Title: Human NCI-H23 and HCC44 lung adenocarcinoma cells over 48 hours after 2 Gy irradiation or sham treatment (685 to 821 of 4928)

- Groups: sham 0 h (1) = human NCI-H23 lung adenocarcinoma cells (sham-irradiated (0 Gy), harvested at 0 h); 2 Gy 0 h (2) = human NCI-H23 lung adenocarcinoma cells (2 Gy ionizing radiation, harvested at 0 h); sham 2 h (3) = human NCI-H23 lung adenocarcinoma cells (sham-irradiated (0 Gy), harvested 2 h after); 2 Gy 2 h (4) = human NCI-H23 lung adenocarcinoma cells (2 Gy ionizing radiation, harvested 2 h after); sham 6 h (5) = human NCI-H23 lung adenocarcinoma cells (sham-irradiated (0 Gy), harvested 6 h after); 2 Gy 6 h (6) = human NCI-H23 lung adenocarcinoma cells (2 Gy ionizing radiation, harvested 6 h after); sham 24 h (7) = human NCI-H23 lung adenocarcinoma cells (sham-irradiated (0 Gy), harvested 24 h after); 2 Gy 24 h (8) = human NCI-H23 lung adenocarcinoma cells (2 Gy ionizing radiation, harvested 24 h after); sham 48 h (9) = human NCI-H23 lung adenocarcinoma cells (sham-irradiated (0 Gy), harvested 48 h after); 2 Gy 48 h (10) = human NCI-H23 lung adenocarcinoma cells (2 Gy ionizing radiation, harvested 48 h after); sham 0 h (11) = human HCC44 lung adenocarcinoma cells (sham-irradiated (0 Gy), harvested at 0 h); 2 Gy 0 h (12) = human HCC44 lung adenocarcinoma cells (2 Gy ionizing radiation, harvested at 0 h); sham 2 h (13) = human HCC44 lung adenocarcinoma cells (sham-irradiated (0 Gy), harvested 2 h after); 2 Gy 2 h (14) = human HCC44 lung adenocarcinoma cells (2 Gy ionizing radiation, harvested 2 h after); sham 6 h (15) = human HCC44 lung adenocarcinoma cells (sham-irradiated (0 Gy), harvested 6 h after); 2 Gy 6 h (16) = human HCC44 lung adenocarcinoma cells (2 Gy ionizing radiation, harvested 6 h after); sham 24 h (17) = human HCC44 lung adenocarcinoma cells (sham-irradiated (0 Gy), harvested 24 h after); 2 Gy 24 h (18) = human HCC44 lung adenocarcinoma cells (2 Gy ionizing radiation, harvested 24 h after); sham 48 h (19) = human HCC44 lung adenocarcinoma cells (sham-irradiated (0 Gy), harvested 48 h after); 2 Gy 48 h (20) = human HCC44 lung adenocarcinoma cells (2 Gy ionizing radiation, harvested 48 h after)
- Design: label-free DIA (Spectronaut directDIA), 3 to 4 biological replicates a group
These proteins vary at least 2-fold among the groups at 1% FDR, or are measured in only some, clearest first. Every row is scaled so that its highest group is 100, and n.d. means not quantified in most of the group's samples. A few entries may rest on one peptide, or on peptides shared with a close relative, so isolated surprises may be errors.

gene,protein name,sham 0 h (1),2 Gy 0 h (2),sham 2 h (3),2 Gy 2 h (4),sham 6 h (5),2 Gy 6 h (6),sham 24 h (7),2 Gy 24 h (8),sham 48 h (9),2 Gy 48 h (10),sham 0 h (11),2 Gy 0 h (12),sham 2 h (13),2 Gy 2 h (14),sham 6 h (15),2 Gy 6 h (16),sham 24 h (17),2 Gy 24 h (18),sham 48 h (19),2 Gy 48 h (20)
ZC3HAV1,"Zinc finger CCCH-type containing, antiviral 1",33,33,33,38,37,32,31,33,29,27,99,96,100,85,86,92,72,80,62,71
MAD2L1,Mitotic spindle assembly checkpoint protein MAD2A,56,62,90,75,75,83,88,100,88,97,22,28,25,27,26,27,30,27,29,26
TWSG1,Twisted gastrulation protein homolog 1,26,33,27,27,23,28,30,23,21,24,81,87,72,74,88,89,96,97,100,83
ERC2,ERC protein 2,72,69,97,71,71,65,78,69,86,100,16,17,27,19,24,14,9,14,18,26
ANKRD27,Ankyrin repeat domain-containing protein 27,23,25,22,27,21,24,25,26,24,22,83,91,100,81,71,83,83,83,82,90
MPRIP,Myosin phosphatase Rho interacting protein,16,16,16,15,14,18,21,19,20,18,76,68,55,55,70,57,51,75,96,100
CD40,Tumor necrosis factor receptor superfamily member 5,86,100,85,65,67,79,90,82,83,89,19,16,13,18,19,14,15,19,27,26
POLE2,DNA polymerase epsilon subunit 2,66,61,83,90,100,99,94,93,89,84,19,n.d.,25,25,19,24,25,21,19,21
PPCS,Phosphopantothenate--cysteine ligase,66,65,80,89,76,90,84,91,100,96,28,28,27,25,29,27,34,23,23,19
HLA-B,"HLA class I histocompatibility antigen, B alpha chain",25,27,24,22,21,23,22,23,22,22,64,61,54,55,61,58,71,77,100,85
TPST1,Protein-tyrosine sulfotransferase 1,28,29,27,26,30,29,33,27,31,19,92,100,80,95,88,98,82,84,90,87
F3,Tissue factor,7,8,5,n.d.,n.d.,n.d.,3,n.d.,n.d.,n.d.,98,92,86,83,100,92,71,93,71,60
SLC4A4,Electrogenic sodium bicarbonate cotransporter 1,n.d.,5,2,60,16,n.d.,31,73,n.d.,16,81,82,81,100,70,82,59,68,61,63
MAGED2,Melanoma-associated antigen D2,47,48,62,62,57,69,69,81,100,97,25,25,26,24,23,23,29,21,24,21
CCNB1,G2/mitotic-specific cyclin-B1,71,65,61,60,70,84,58,100,36,57,40,40,39,48,32,65,23,32,27,26
FAM83D,Protein FAM83D,44,48,57,58,51,79,59,100,51,66,23,20,31,28,26,37,23,25,19,24
ZDHHC6,Palmitoyltransferase ZDHHC6,26,28,24,25,28,26,24,26,26,22,82,80,77,78,79,82,77,82,81,100
CBS,Cystathionine beta-synthase,49,49,68,66,53,70,78,95,100,83,11,11,14,16,13,16,22,13,24,20
ARHGAP45,Rho GTPase-activating protein 45,73,74,82,89,78,86,96,94,96,100,19,19,35,26,28,26,33,30,43,47
DECR1,"2,4-dienoyl-CoA reductase [(3E)-enoyl-CoA-producing], mitochondrial",28,29,22,24,25,24,24,24,26,26,65,63,52,60,61,58,68,72,90,100
DDX47,Probable ATP-dependent RNA helicase DDX47,100,73,91,89,88,75,74,71,65,63,27,29,28,30,30,29,29,33,21,26
C2CD5,C2 domain-containing protein 5,60,63,60,59,65,71,82,79,100,89,24,21,23,25,23,23,31,31,38,45
DNMBP,Dynamin-binding protein,83,83,93,100,96,94,87,89,93,88,44,49,65,53,50,50,38,33,25,25
KHNYN,Protein KHNYN,65,66,76,77,67,81,75,77,94,100,25,20,38,32,29,32,27,23,23,19
ATP8B2,Phospholipid-transporting ATPase ID,100,96,68,77,80,80,75,81,81,86,n.d.,n.d.,n.d.,19,n.d.,9,n.d.,n.d.,17,n.d.
MECR,"Enoyl-[acyl-carrier-protein] reductase, mitochondrial",100,97,67,65,81,76,79,81,97,98,32,27,29,33,26,32,33,34,34,42
LACTB2,Endoribonuclease LACTB2,25,31,28,27,25,29,28,28,33,37,66,58,63,62,65,62,78,72,100,88
SPICE1,Spindle and centriole-associated protein 1,57,59,73,67,58,71,70,78,98,100,28,18,24,22,18,23,26,27,22,26
PFKL,"ATP-dependent 6-phosphofructokinase, liver type",53,49,59,62,55,67,71,82,100,90,18,18,31,21,21,24,31,22,30,33
GNL1,Guanine nucleotide-binding protein-like 1,55,53,69,74,59,82,79,92,100,91,20,22,21,18,19,18,28,19,20,19
EPHX1,Epoxide hydrolase 1,30,33,26,26,29,28,25,27,29,27,65,68,60,62,59,65,75,80,100,96
CPEB4,Cytoplasmic polyadenylation element-binding protein 4,21,21,21,30,27,20,20,17,16,19,100,88,96,82,83,88,53,68,31,40
MSRA,Mitochondrial peptide methionine sulfoxide reductase,91,89,89,85,76,91,83,89,100,92,18,16,20,21,18,21,29,23,20,16
CDC34,Ubiquitin-conjugating enzyme E2 R1,73,74,92,97,76,92,87,100,71,89,22,21,25,23,22,25,29,16,26,21
RIN3,Ras and Rab interactor 3,20,14,13,18,n.d.,17,11,15,10,n.d.,82,86,83,89,86,100,81,87,81,96
PRDX5,"Peroxiredoxin-5, mitochondrial",87,100,83,73,83,78,79,76,87,81,24,24,22,26,23,21,26,24,39,30
SMARCD2,SWI/SNF-related matrix-associated actin-dependent regulator of chromatin subfamily D member 2,100,90,79,65,81,78,86,83,83,81,38,41,23,28,32,24,23,34,20,20
SNUPN,Snurportin-1,78,63,100,84,87,90,90,96,73,80,25,17,23,20,19,19,21,15,15,25
ZFP64,Zinc finger protein 64,24,22,23,19,22,16,23,23,27,31,89,89,85,66,86,85,79,95,77,100
CDK6,Cyclin-dependent kinase 6,24,18,19,27,22,24,24,25,18,15,83,82,94,67,91,100,97,65,65,53
FERMT2,Fermitin family homolog 2,31,35,28,40,41,34,33,32,33,29,87,93,84,87,87,88,89,100,79,92
MYO10,Unconventional myosin-X,27,14,24,24,24,18,16,16,11,19,74,100,69,68,72,74,51,74,57,55
SELENON,Selenoprotein N,79,87,73,88,100,74,74,82,63,75,18,13,22,34,18,21,23,26,11,18
GBA2,Non-lysosomal glucosylceramidase,64,67,61,58,66,63,67,73,100,88,21,24,25,26,24,25,23,20,24,30
IGBP1,Immunoglobulin-binding protein 1,70,81,96,74,67,90,86,94,84,100,27,26,21,27,28,23,31,18,27,20
INPPL1,"Phosphatidylinositol 3,4,5-trisphosphate 5-phosphatase 2",69,64,72,78,75,81,84,87,100,89,26,24,32,29,31,29,35,27,32,31
SPTBN2,"Spectrin beta chain, non-erythrocytic 2",23,25,27,36,39,25,20,31,20,26,80,76,71,72,77,78,71,88,100,84
ATP1A3,Sodium/potassium-transporting ATPase subunit alpha-3,20,26,22,22,24,20,19,21,30,27,88,93,73,75,92,92,85,100,84,95
G3BP1,Ras GTPase-activating protein-binding protein 1,35,31,39,37,32,33,32,30,25,24,87,100,83,92,95,90,73,86,70,62
CALHM2,Calcium homeostasis modulator protein 2,17,16,17,18,12,17,17,19,18,18,84,100,62,64,68,63,70,81,95,76
CENPU,Centromere protein U,33,15,25,14,19,22,17,10,13,8,59,61,68,66,61,83,82,97,100,88
DPY19L3,Protein C-mannosyl-transferase DPY19L3,16,17,14,21,9,n.d.,14,29,n.d.,21,98,91,81,55,75,81,66,79,71,100
SLC16A3,Monocarboxylate transporter 4,27,30,23,25,31,27,26,28,31,30,87,99,80,84,77,89,78,91,94,100
SLC35E2B,Solute carrier family 35 member E2B,26,21,17,18,11,15,16,11,15,n.d.,79,83,83,68,74,62,78,82,85,100
RRAS2,Ras-related protein R-Ras2,38,38,27,36,38,32,26,28,26,27,85,93,74,79,80,80,77,88,82,100
ITGB4,Integrin beta-4,27,30,21,25,29,26,31,33,40,35,100,95,80,84,83,81,87,100,74,95
SETD3,Actin-histidine N-methyltransferase,26,29,32,37,31,33,32,33,30,33,91,90,100,93,89,90,85,78,72,77
MACO1,Macoilin,36,35,30,35,35,28,26,29,22,23,96,97,94,88,93,100,68,83,68,77
GSN,Gelsolin,51,48,57,58,52,65,66,75,92,100,43,39,39,34,42,36,20,31,17,17
MCRIP2,MAPK regulated corepressor interacting protein 2,21,27,32,29,27,21,30,27,23,29,49,58,63,55,78,76,77,67,100,76
ALG3,"Dol-P-Man:Man(5)GlcNAc(2)-PP-Dol alpha-1,3-mannosyltransferase",31,33,23,31,31,27,25,27,26,24,93,100,87,82,77,90,74,80,74,90
ACSL1,Long-chain-fatty-acid--CoA ligase 1,100,80,59,66,79,66,57,63,76,74,28,29,26,28,25,28,22,23,24,31
CCPG1,Cell cycle progression protein 1,25,38,33,34,28,25,26,25,21,22,96,99,100,92,96,96,71,79,56,65
HGH1,Protein HGH1 homolog,72,69,100,89,76,82,90,97,69,84,24,23,24,26,27,25,29,17,23,19
NR3C1,Glucocorticoid receptor,28,20,22,31,23,29,27,30,30,28,73,76,73,60,79,76,100,68,82,67
TNIP1,TNFAIP3-interacting protein 1,24,22,21,26,19,22,24,22,24,33,44,39,69,58,66,58,65,56,100,66
SPECC1,Cytospin-B,38,42,38,33,35,32,36,28,23,24,83,94,71,77,86,88,72,100,98,90
XXYLT1,Xyloside xylosyltransferase 1,32,29,23,26,30,25,26,28,28,24,95,83,93,86,86,88,84,92,85,100
FRMD8,FERM domain-containing protein 8,84,95,68,81,100,78,75,85,83,70,16,19,20,21,19,22,30,26,35,41
SPECC1L,Cytospin-A,33,35,36,32,32,32,41,27,23,25,91,81,79,84,100,89,63,97,99,94
STC2,Stanniocalcin-2,19,9,n.d.,9,n.d.,22,n.d.,7,n.d.,n.d.,86,74,79,100,82,75,46,49,46,43
MYO1B,Unconventional myosin-Ib,22,18,18,25,18,19,22,22,15,15,81,100,71,66,75,72,64,93,55,63
FZD2,Frizzled-2,27,30,26,24,20,30,28,29,32,30,73,76,65,63,65,66,84,88,95,100
DYNC2H1,Cytoplasmic dynein 2 heavy chain 1,26,25,29,32,29,27,30,36,37,37,67,66,100,75,85,90,79,77,90,95
RHBDF2,Inactive rhomboid protein 2,93,100,77,85,98,76,82,86,84,72,25,24,22,27,22,26,28,28,35,40
SAMD11,Sterile alpha motif domain-containing protein 11,n.d.,n.d.,n.d.,4,n.d.,n.d.,n.d.,n.d.,n.d.,n.d.,33,37,28,35,52,31,93,77,100,82
EPCAM,Epithelial cell adhesion molecule,20,19,17,25,21,24,26,25,31,33,64,82,59,63,69,61,67,100,94,83
SNCA,Alpha-synuclein,76,100,64,51,65,70,70,69,71,73,n.d.,n.d.,9,n.d.,n.d.,n.d.,n.d.,n.d.,n.d.,n.d.
TNIK,TRAF2 and NCK-interacting protein kinase,22,24,28,27,20,13,16,14,14,n.d.,81,79,100,85,92,84,77,86,75,87
TKFC,Triokinase/FMN cyclase,41,42,54,58,47,63,70,72,91,100,15,15,13,12,16,13,25,12,18,20
NOL4L,Nucleolar protein 4-like,n.d.,n.d.,19,n.d.,n.d.,17,10,11,20,34,56,48,44,62,71,55,68,80,100,85
APOE,Apolipoprotein E,25,27,18,15,14,14,14,11,11,11,100,93,37,32,28,23,16,22,13,13
DHRS7,Dehydrogenase/reductase SDR family member 7,87,91,78,74,80,79,73,76,100,100,35,31,30,35,29,33,27,30,34,40
HABP2,Factor VII-activating protease,43,41,30,37,26,22,17,18,6,n.d.,100,99,76,42,75,45,27,41,16,22
HSPG2,Basement membrane-specific heparan sulfate proteoglycan core protein,18,12,13,15,15,11,15,13,17,29,63,56,54,51,58,60,63,83,100,96
IMUP,Immortalization up-regulated protein,10,13,13,17,9,12,8,15,14,16,78,100,88,74,75,69,88,51,84,51
SLC38A2,Sodium-coupled neutral amino acid symporter 2,24,27,25,20,21,18,23,24,15,15,42,36,47,42,47,57,61,64,100,96
UBE2C,Ubiquitin-conjugating enzyme E2 C,65,83,98,78,79,77,83,100,51,51,20,19,16,21,20,24,17,16,21,16
CD46,Membrane cofactor protein,24,31,23,26,26,26,25,26,24,24,58,64,50,55,62,63,73,78,100,99
NECAP1,Adaptin ear-binding coat-associated protein 1,81,91,100,85,81,89,81,76,81,93,26,29,26,30,30,25,25,25,26,21
SMARCC1,SWI/SNF complex subunit SMARCC1,100,90,86,63,81,85,84,78,71,72,36,38,24,29,31,29,26,37,30,27
SLC35A1,CMP-sialic acid transporter,27,27,19,25,27,23,24,20,32,31,96,85,77,80,83,85,76,87,89,100
RHOB,Rho-related GTP-binding protein RhoB,20,24,17,32,19,19,19,23,16,18,84,94,79,81,82,72,70,75,100,97
SLC5A3,Sodium/myo-inositol cotransporter,42,31,21,25,35,28,28,34,32,32,91,84,70,74,77,83,93,97,99,100
NAV1,Neuron navigator 1,20,19,21,20,21,19,18,25,23,32,81,66,100,71,91,89,88,70,70,73
MPC2,Mitochondrial pyruvate carrier 2,38,33,25,30,32,29,24,24,20,30,98,100,92,89,88,93,81,92,83,87
PSPH,Phosphoserine phosphatase,46,53,64,57,51,67,80,89,86,100,16,13,17,15,15,14,23,15,27,20
PHGDH,D-3-phosphoglycerate dehydrogenase,71,50,38,24,36,15,5,13,29,58,73,75,78,62,88,85,87,54,100,78
NDST1,Bifunctional heparan sulfate N-deacetylase/N-sulfotransferase 1,41,35,27,36,37,31,26,31,25,24,100,94,85,91,95,97,84,96,81,97
TTYH3,Protein tweety homolog 3,24,31,23,21,25,24,22,18,14,21,64,71,43,54,64,55,66,73,100,72
SNX12,Sorting nexin-12,74,82,82,80,82,91,93,93,98,100,26,25,24,28,29,24,41,32,41,40
TTC33,Tetratricopeptide repeat protein 33,50,57,70,65,43,71,78,76,94,100,10,15,26,21,19,24,25,21,30,25
YARS2,"Tyrosine--tRNA ligase, mitochondrial",100,95,65,77,90,75,67,72,76,71,32,30,29,32,28,32,26,29,31,37
SLC38A7,Sodium-coupled neutral amino acid transporter 7,38,46,32,36,38,34,29,27,26,21,100,90,84,82,86,89,75,88,62,76
ECI2,Enoyl-CoA delta isomerase 2,32,33,26,27,29,26,28,28,41,36,94,90,72,78,85,83,76,90,91,100
TRIM25,E3 ubiquitin/ISG15 ligase TRIM25,33,32,33,37,34,34,30,31,29,32,85,85,100,88,89,93,83,83,79,88
GOLIM4,Golgi integral membrane protein 4,28,32,24,21,26,24,25,24,27,27,75,77,61,70,75,70,73,71,100,77
ATP9A,Probable phospholipid-transporting ATPase IIA,18,19,24,32,15,16,17,22,20,23,95,95,100,74,82,78,73,71,62,81
PARN,Poly(A)-specific ribonuclease PARN,100,55,76,65,68,72,84,74,64,62,23,25,31,31,28,30,28,33,21,20
NPR3,Atrial natriuretic peptide receptor 3,n.d.,11,n.d.,35,12,n.d.,n.d.,28,13,21,84,91,79,97,95,99,100,100,98,84
LAMC2,Laminin subunit gamma-2,31,8,n.d.,21,7,n.d.,n.d.,5,n.d.,n.d.,87,100,87,89,77,80,23,33,10,12
TPI1,Triosephosphate isomerase,58,73,90,72,59,90,91,86,92,100,18,18,13,15,20,16,26,15,24,15
ALDH1L2,Mitochondrial 10-formyltetrahydrofolate dehydrogenase,50,47,33,37,51,46,67,78,100,92,n.d.,n.d.,14,n.d.,12,8,14,15,30,31
UNC119B,Protein unc-119 homolog B,54,55,67,65,58,77,79,93,100,97,29,17,31,24,23,26,36,31,34,35
CKLF,Chemokine-like factor,19,16,15,20,27,22,16,7,n.d.,10,94,95,100,100,83,92,81,78,72,91
LTBP3,Latent-transforming growth factor beta-binding protein 3,24,24,21,17,13,20,28,33,76,84,45,41,38,27,46,55,50,68,89,100
PACC1,Proton-activated chloride channel,32,38,30,32,35,31,30,34,30,33,96,100,82,88,91,93,81,81,87,91
B4GAT1,"Beta-1,4-glucuronyltransferase 1",35,37,29,32,33,29,30,30,29,26,83,85,70,68,71,73,68,69,96,100
TIMM17A,Mitochondrial import inner membrane translocase subunit Tim17-A,66,64,51,59,62,55,46,46,21,24,92,100,85,91,95,93,75,82,77,71
SLC20A1,Sodium-dependent phosphate transporter 1,47,49,36,42,44,40,37,35,21,27,100,91,84,87,89,84,80,92,75,81
ALDH18A1,Delta-1-pyrroline-5-carboxylate synthase,60,61,32,44,51,39,31,28,26,21,100,95,82,86,83,89,74,82,82,86
CADM4,Cell adhesion molecule 4,35,41,27,25,42,37,49,45,71,65,15,n.d.,16,17,14,12,32,26,98,100
EHMT1,Histone-lysine N-methyltransferase EHMT1,29,23,19,16,16,15,23,18,17,18,100,99,78,79,96,81,77,93,89,79
ABHD14A-ACY1,N-acyl-aliphatic-L-amino acid amidohydrolase,30,32,41,41,37,46,49,68,100,95,16,13,20,17,19,20,32,17,27,21
REPS1,RalBP1-associated Eps domain-containing protein 1,24,25,29,31,29,30,30,30,36,32,71,70,68,77,88,78,76,100,74,57
PDE4D,"3',5'-cyclic-AMP phosphodiesterase 4D",51,45,52,54,43,67,73,85,100,82,14,n.d.,21,19,20,17,28,20,22,20
ANTXR2,Anthrax toxin receptor 2,23,28,21,22,24,22,19,20,30,32,95,100,68,74,82,72,39,48,52,50
GOLT1B,Vesicle transport protein GOT1B,100,97,94,84,88,100,82,81,82,72,28,36,26,32,26,31,23,29,33,28
CYB561,Transmembrane ascorbate-dependent reductase CYB561,15,21,22,17,17,13,18,17,15,n.d.,90,100,80,69,70,69,82,82,91,85
SLC18B1,MFS-type transporter SLC18B1,26,32,19,21,31,26,25,27,35,33,100,73,84,94,95,97,85,91,94,91
NT5DC3,5'-nucleotidase domain-containing protein 3,100,97,69,78,90,80,71,73,77,70,31,32,27,30,28,29,26,29,30,35
PML,Protein PML,23,23,32,31,22,30,36,37,40,46,46,48,67,60,77,67,89,68,100,63
TK1,"Thymidine kinase, cytosolic",76,79,76,84,91,100,84,93,54,50,25,26,27,31,23,35,28,36,24,27
SSB,Lupus La protein,49,50,82,61,60,72,85,89,92,100,19,17,27,25,27,24,37,26,38,30
PRKAG1,5'-AMP-activated protein kinase subunit gamma-1,74,61,78,81,72,85,78,85,100,85,29,25,32,27,27,29,36,25,26,24
STRA6,Receptor for retinol uptake STRA6,9,12,10,13,9,9,10,9,12,11,58,46,51,48,56,57,70,83,87,100
ST7,Suppressor of tumorigenicity 7 protein,42,40,32,41,45,35,30,33,23,19,93,100,90,77,83,94,63,83,54,63